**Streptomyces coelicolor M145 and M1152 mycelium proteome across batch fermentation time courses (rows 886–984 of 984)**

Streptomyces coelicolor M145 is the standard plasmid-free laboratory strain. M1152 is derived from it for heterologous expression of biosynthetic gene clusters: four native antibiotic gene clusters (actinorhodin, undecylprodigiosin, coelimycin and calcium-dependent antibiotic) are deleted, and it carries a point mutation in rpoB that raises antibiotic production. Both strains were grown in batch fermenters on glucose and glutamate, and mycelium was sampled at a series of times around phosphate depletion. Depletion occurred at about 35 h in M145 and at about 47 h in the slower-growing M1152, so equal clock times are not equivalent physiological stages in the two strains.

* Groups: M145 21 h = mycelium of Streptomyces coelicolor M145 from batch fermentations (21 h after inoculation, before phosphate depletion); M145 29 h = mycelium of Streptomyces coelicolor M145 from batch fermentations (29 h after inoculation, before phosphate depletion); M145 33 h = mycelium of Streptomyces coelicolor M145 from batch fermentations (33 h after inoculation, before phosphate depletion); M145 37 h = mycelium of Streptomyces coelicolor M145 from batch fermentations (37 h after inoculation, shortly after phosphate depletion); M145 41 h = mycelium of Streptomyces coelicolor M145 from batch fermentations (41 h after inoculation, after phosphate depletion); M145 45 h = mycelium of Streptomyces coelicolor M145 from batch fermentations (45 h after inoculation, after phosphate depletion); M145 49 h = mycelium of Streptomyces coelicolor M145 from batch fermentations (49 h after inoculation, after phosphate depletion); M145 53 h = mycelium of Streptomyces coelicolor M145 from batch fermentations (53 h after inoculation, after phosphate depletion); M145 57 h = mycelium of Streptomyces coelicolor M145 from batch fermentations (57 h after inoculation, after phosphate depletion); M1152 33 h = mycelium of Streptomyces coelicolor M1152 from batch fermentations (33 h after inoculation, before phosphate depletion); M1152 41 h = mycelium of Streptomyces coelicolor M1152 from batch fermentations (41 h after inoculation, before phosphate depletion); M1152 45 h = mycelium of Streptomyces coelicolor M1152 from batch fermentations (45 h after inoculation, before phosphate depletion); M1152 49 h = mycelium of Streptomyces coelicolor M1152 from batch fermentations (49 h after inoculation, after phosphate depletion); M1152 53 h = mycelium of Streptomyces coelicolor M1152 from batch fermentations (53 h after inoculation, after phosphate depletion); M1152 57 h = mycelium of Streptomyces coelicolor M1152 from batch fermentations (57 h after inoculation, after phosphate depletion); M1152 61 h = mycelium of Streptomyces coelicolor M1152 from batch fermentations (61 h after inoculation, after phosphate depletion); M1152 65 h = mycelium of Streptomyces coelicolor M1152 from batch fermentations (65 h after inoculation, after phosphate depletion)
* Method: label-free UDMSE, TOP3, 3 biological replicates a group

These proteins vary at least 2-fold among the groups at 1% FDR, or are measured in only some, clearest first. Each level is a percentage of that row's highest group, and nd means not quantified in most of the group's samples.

Id	Protein name	M145 21 h	M145 29 h	M145 33 h	M145 37 h	M145 41 h	M145 45 h	M145 49 h	M145 53 h	M145 57 h	M1152 33 h	M1152 41 h	M1152 45 h	M1152 49 h	M1152 53 h	M1152 57 h	M1152 61 h	M1152 65 h
SCO3215	Methyltransferase type 11 domain-containing protein	nd	nd	nd	37	61	50	52	100	87	nd	nd	nd	nd	44	nd	nd	nd
SCO5420	cholesterol esterase	nd	nd	79	88	83	98	100	72	78	97	36	57	73	78	46	48	60
SCO1755	Transferase	42	40	41	71	72	77	81	91	100	46	46	50	53	49	56	56	71
SCO6445	putative inositol monophosphatase	40	56	43	90	96	79	73	100	72	42	39	43	82	100	77	75	85
SCO5662	Aminodeoxyfutalosine deaminase	59	60	58	84	77	100	86	81	73	42	48	51	50	64	66	74	71
SCO5520	delta-1-pyrroline-5-carboxylate dehydrogenase	nd	51	61	47	53	83	85	99	99	61	65	51	53	80	84	99	100
lgt1	Phosphatidylglycerol--prolipoprotein diacylglyceryl transferase 1	47	57	54	64	80	83	79	82	100	51	55	56	50	55	57	69	69
SCO5724	ESAT-6-like protein	100	67	52	45	66	51	63	45	41	67	71	99	83	73	63	69	81
SCO5406	AIM24 family protein	nd	nd	nd	nd	100	84	52	48	36	89	75	69	65	56	67	65	64
cseC	Sensor protein CseC	53	45	58	68	69	93	92	91	93	83	81	92	99	81	100	92	97
nuoI1	NADH-quinone oxidoreductase subunit I 1	27	nd	nd	nd	nd	nd	65	69	61	nd	nd	53	66	73	83	77	100
SCO5362	Putative threonylcarbamoyl-AMP synthase	41	67	59	60	85	80	84	84	69	80	86	97	94	100	93	82	89
tam	Trans-aconitate 2-methyltransferase	nd	nd	nd	nd	89	97	100	89	96	nd	nd	nd	nd	36	nd	50	54
infA	Translation initiation factor IF-1	77	62	66	79	73	67	63	46	62	100	94	88	79	50	55	57	53
SCO2137	RNA-binding protein	nd	nd	nd	100	91	99	74	81	57	nd	57	61	56	46	59	49	nd
SCO1621	glycine betaine transport ATP-binding protein	100	38	nd	nd	nd	nd	nd	nd	nd	nd	nd	nd	nd	nd	nd	nd	nd
SCO7034	putative aminotransferase (fragment)	nd	nd	36	33	44	36	54	74	100	41	43	38	39	37	41	36	33
SCO2887	putative membrane protein.	40	58	81	91	87	79	73	42	39	51	100	98	94	100	82	84	77
SCO6096	putative lipoprotein	100	78	69	69	61	73	66	70	56	47	85	83	57	67	60	73	56
SCO3156	putative penicillin-binding protein (putative secreted protein)	92	84	77	56	57	56	61	45	43	100	74	86	88	78	86	69	60
ileS	Isoleucine--tRNA ligase	100	74	79	74	54	59	58	49	53	74	55	59	62	53	61	54	55
SCO0260	ABM domain-containing protein	70	59	85	72	50	76	91	66	38	70	77	80	84	100	100	87	90
SCO5262	putative dehydrogenase	47	58	58	55	82	70	71	61	78	58	69	75	84	87	96	100	96
SCO4113	FAD dependent oxidoreductase domain-containing protein	nd	nd	nd	nd	55	62	52	nd	79	nd	41	51	48	58	74	98	100
SCO5378	chitinase two-component sensor kinase	nd	nd	nd	45	nd	nd	100	nd	78	nd	42	nd	nd	nd	nd	nd	nd
SCO5112	BldKA_ putative ABC transport system integral membrane protein	91	71	66	70	82	94	100	97	92	61	48	50	55	61	53	59	60
SCO2363	putative ATP/GTP-binding protein	62	47	42	54	59	60	63	49	44	48	48	58	45	74	90	100	98
SCO4857	putative succinate dehydrogenase membrane subunit	41	58	84	75	72	75	88	97	100	59	71	87	84	68	78	77	88
SCO5164	NYN domain-containing protein	100	70	70	40	55	nd	67	65	66	76	71	55	nd	79	nd	46	90
SCO4524	putative membrane protein	100	80	52	87	nd	nd	63	47	72	94	79	77	68	59	62	76	62
secE	Protein translocase subunit SecE	nd	nd	30	89	48	96	49	100	81	25	37	44	57	51	66	88	82
SCO3229	putative 4-hydroxyphenylpyruvic acid dioxygenase	nd	nd	57	47	81	94	84	100	94	53	58	57	62	60	74	89	75
SCO3222	putative secreted protein	50	45	60	43	45	67	100	nd	91	39	nd	nd	nd	nd	nd	nd	nd
apt	Adenine phosphoribosyltransferase	100	52	70	48	45	39	43	60	59	98	48	53	57	52	57	58	63
SCO2012	putative branched chain amino acid transport ATP- binding protein	99	64	64	59	54	70	84	100	87	50	44	44	39	51	43	65	53
SCO2045	Mycothiol-dependent maleylpyruvate isomerase metal-binding domain-containing protein	41	44	50	61	65	65	62	84	82	53	58	68	66	87	94	87	100
SCO6085	Aminoglycoside phosphotransferase domain-containing protein	100	26	nd	nd	nd	nd	nd	nd	nd	nd	nd	nd	nd	nd	nd	nd	nd
hmgA	Homogentisate 1,2-dioxygenase	nd	100	80	60	nd	nd	nd	nd	nd	95	43	43	nd	nd	nd	nd	nd
SCO6363	putative two-component regulator	nd	nd	nd	nd	100	nd	nd	nd	nd	nd	nd	nd	42	nd	nd	nd	nd
SCO1750	putative acyl CoA dehydrogenase	nd	nd	nd	nd	nd	nd	nd	nd	nd	64	40	41	55	100	53	67	65
SCO2795	putative sugar binding secreted protein	42	40	nd	nd	49	53	74	52	65	100	64	52	42	nd	48	50	nd
SCO5166	putative helicase	47	95	88	91	100	90	71	83	70	67	68	73	72	63	62	64	65
SCO2338	putative O-methyltransferase	66	44	57	64	63	79	73	70	66	54	76	75	77	100	91	89	97
SCO1477	putative flavoprotein homologue (partial)	53	71	75	71	64	63	45	61	62	71	80	82	93	85	98	99	100
rpsK	Small ribosomal subunit protein uS11	56	55	64	60	58	82	52	66	49	67	67	86	74	98	100	64	83
SCO7629	probable starvation sensing protein	nd	nd	nd	nd	nd	45	18	48	100	nd	35	20	16	nd	71	54	17
metE	5-methyltetrahydropteroyltriglutamate--homocysteine methyltransferase	100	65	50	48	64	nd	nd	nd	nd	76	41	51	nd	nd	nd	nd	nd
SCO4886	putative sugar ABC transporter ATP-binding protein	nd	86	59	76	76	67	81	70	76	53	100	91	87	70	38	59	32
SCO2021	DUF541 domain-containing protein	nd	nd	nd	58	33	24	24	64	100	nd	nd	nd	nd	34	35	43	49
SCO0493	putative ABC-transporter transmembrane protein	44	55	46	75	68	80	91	63	75	71	88	45	85	91	98	95	100
panC	Pantothenate synthetase	46	nd	nd	nd	77	76	72	nd	nd	72	100	92	81	75	78	68	62
SCO5552	putative regulator	100	49	50	49	56	54	52	66	61	92	67	76	62	68	85	90	97
dnaA	Chromosomal replication initiator protein DnaA	70	79	65	55	51	44	nd	nd	54	100	84	73	80	63	66	57	64
SCO5541	putative ATP-GTP binding protein	100	58	nd	nd	nd	nd	nd	nd	26	nd	nd	nd	nd	nd	32	nd	nd
SCO4402	Uncharacterized protein	98	78	97	100	50	69	50	46	62	93	86	83	83	88	nd	72	nd
cysA	Putative cystathionine gamma-lyase	49	62	70	76	74	80	79	79	74	84	94	92	96	92	100	92	92
SCO5546	Fumarylacetoacetate hydrolase family protein	100	65	64	66	62	nd	nd	nd	44	97	80	71	53	nd	57	65	nd
SCO6531	putative ATP/GTP binding protein	45	64	67	71	69	83	100	93	95	55	80	81	93	69	95	95	99
SCO5486	putative pyridoxal-phosphate-dependent aminotransferase	85	78	45	63	nd	nd	62	nd	nd	74	65	100	76	61	nd	56	nd
SCO6994	CHAT domain-containing protein	nd	nd	nd	50	nd	56	80	86	100	56	nd	56	47	71	81	94	nd
SCO2949	UDP-N-acetylglucosamine transferase	100	58	56	51	57	61	61	48	53	78	78	77	75	66	72	69	70
SCO1367	putative ABC transport system ATP-binding protein	nd	nd	100	27	18	29	nd	nd	nd	nd	22	33	29	36	39	42	35
SCO3817	putative branched-chain alpha keto acid dehydrogenase E1 alpha subunit	100	85	68	77	59	79	71	72	69	68	49	53	58	50	64	59	56
SCO2299	putative bifunctional protein (ribonuclease H/phosphoglycerate mutase)	69	88	74	74	59	54	56	50	48	100	92	79	75	68	66	62	59
SCO4268	Pentapeptide repeat-containing protein	49	66	89	89	87	81	69	93	70	77	96	98	91	98	100	93	96
afsK	Serine/threonine-protein kinase AfsK	96	75	74	61	75	83	96	99	100	76	77	64	59	64	59	48	53
SCO4013	putative secreted penicillin-binding protein	89	82	76	84	84	91	80	63	55	100	81	70	83	77	50	74	68
upp	Uracil phosphoribosyltransferase	50	73	93	94	90	79	72	66	55	100	87	81	88	62	60	51	56
SCO3534	putative large ATP-binding protein	100	nd	nd	nd	28	nd	26	38	nd	nd	nd	51	nd	nd	nd	24	20
SCO3615	putative aspartokinase	99	100	92	86	78	68	62	65	50	77	75	83	79	78	78	72	72
SCO3569	putative endonuclease	nd	29	100	56	57	72	65	79	nd	69	58	68	96	66	92	79	57
SCO3067	putative anti anti sigma factor	64	100	nd	nd	nd	nd	nd	nd	nd	nd	nd	nd	nd	nd	nd	nd	nd
SCO5622	putative transcriptional regulator	nd	94	100	46	67	56	85	61	87	nd	nd	nd	nd	nd	nd	nd	nd
SCO0821	putative threonine dehydratase	nd	100	63	25	70	64	68	69	67	56	85	49	40	58	70	67	60
SCO0917	putative oxygenase	nd	33	94	85	93	91	100	79	95	78	81	80	77	83	88	73	79
SCO5864	DUF4193 domain-containing protein	38	73	90	97	88	87	nd	nd	nd	57	100	31	74	nd	nd	nd	nd
SCO6774	SGNH hydrolase-type esterase domain-containing protein	nd	nd	56	75	76	94	82	74	84	nd	nd	71	74	nd	99	100	93
SCO5534	putative secreted lyase	nd	nd	41	49	47	55	60	59	45	44	60	84	100	55	76	60	59
nuoC	NADH-quinone oxidoreductase subunit C	nd	nd	nd	39	51	65	26	68	100	nd	43	62	42	56	36	29	47
SCO5649	Maleylpyruvate isomerase family mycothiol-dependent enzyme	nd	nd	nd	nd	nd	100	nd	83	nd	nd	nd	nd	nd	nd	nd	43	nd
SCO1954	XRE family transcriptional regulator	nd	nd	nd	nd	nd	nd	nd	nd	nd	nd	nd	nd	nd	41	51	71	100
SCO4678	HTH cro/C1-type domain-containing protein	nd	73	67	100	74	73	49	75	79	nd	nd	nd	nd	nd	nd	nd	nd
SCO6283	NAD(P)-binding domain-containing protein	nd	100	62	66	75	69	75	84	85	nd	nd	nd	nd	nd	nd	nd	nd
SCO2121	putative two-component system sensor kinase	nd	47	53	41	58	54	79	85	100	87	60	39	39	38	51	65	52
SCO6111	putative oligopeptide ABC transporter ATP- binding protein	nd	62	58	49	49	61	61	61	64	100	82	75	64	66	79	76	68
SCO3606	putative regulator	nd	98	100	nd	nd	nd	nd	nd	nd	67	nd	nd	nd	nd	nd	nd	nd
SCO7603	putative LysR-family transcriptional regulator	nd	nd	nd	nd	nd	nd	nd	100	86	nd	nd	nd	nd	nd	nd	nd	nd
SCO4146	putative ECF subfamily sigma factor	nd	nd	nd	51	63	75	75	77	60	nd	100	89	57	64	65	54	86
SCO3456	putative secreted protein	nd	nd	nd	nd	nd	60	nd	nd	100	nd	nd	nd	nd	nd	nd	nd	nd
SCO0679	Uncharacterized protein	nd	nd	71	74	80	72	77	83	92	69	75	86	81	100	84	94	96
SCO6929	Lanthionine biosynthesis cyclase LanC	nd	99	92	91	95	96	89	100	91	nd	nd	nd	nd	nd	nd	nd	nd
SCO7698	putative merR-family transcriptional regulator	100	nd	nd	nd	nd	nd	nd	nd	nd	nd	nd	nd	nd	nd	nd	nd	nd
SCO1417	putative GntR-family regulatory protein.	100	nd	nd	nd	nd	nd	nd	nd	nd	nd	nd	nd	nd	nd	nd	nd	nd
hisB	Imidazoleglycerol-phosphate dehydratase	100	nd	nd	nd	nd	nd	nd	nd	nd	nd	nd	nd	nd	nd	nd	nd	nd
SCO6422	putative two-component system regulatory protein	nd	100	nd	nd	nd	nd	nd	nd	nd	nd	nd	nd	nd	nd	nd	nd	nd
SCO7079	insertion element transposase (pseudogene).	100	nd	nd	nd	nd	nd	nd	nd	nd	nd	nd	nd	nd	nd	nd	nd	nd
SCO6477	N-acetyltransferase domain-containing protein	100	nd	nd	nd	nd	nd	nd	nd	nd	nd	nd	nd	nd	nd	nd	nd	nd
ptsH	Phosphocarrier protein HPr	100	nd	nd	nd	nd	nd	nd	nd	nd	nd	nd	nd	nd	nd	nd	nd	nd
SCO0466	araC family transcriptional regulator	100	nd	nd	nd	nd	nd	nd	nd	nd	nd	nd	nd	nd	nd	nd	nd	nd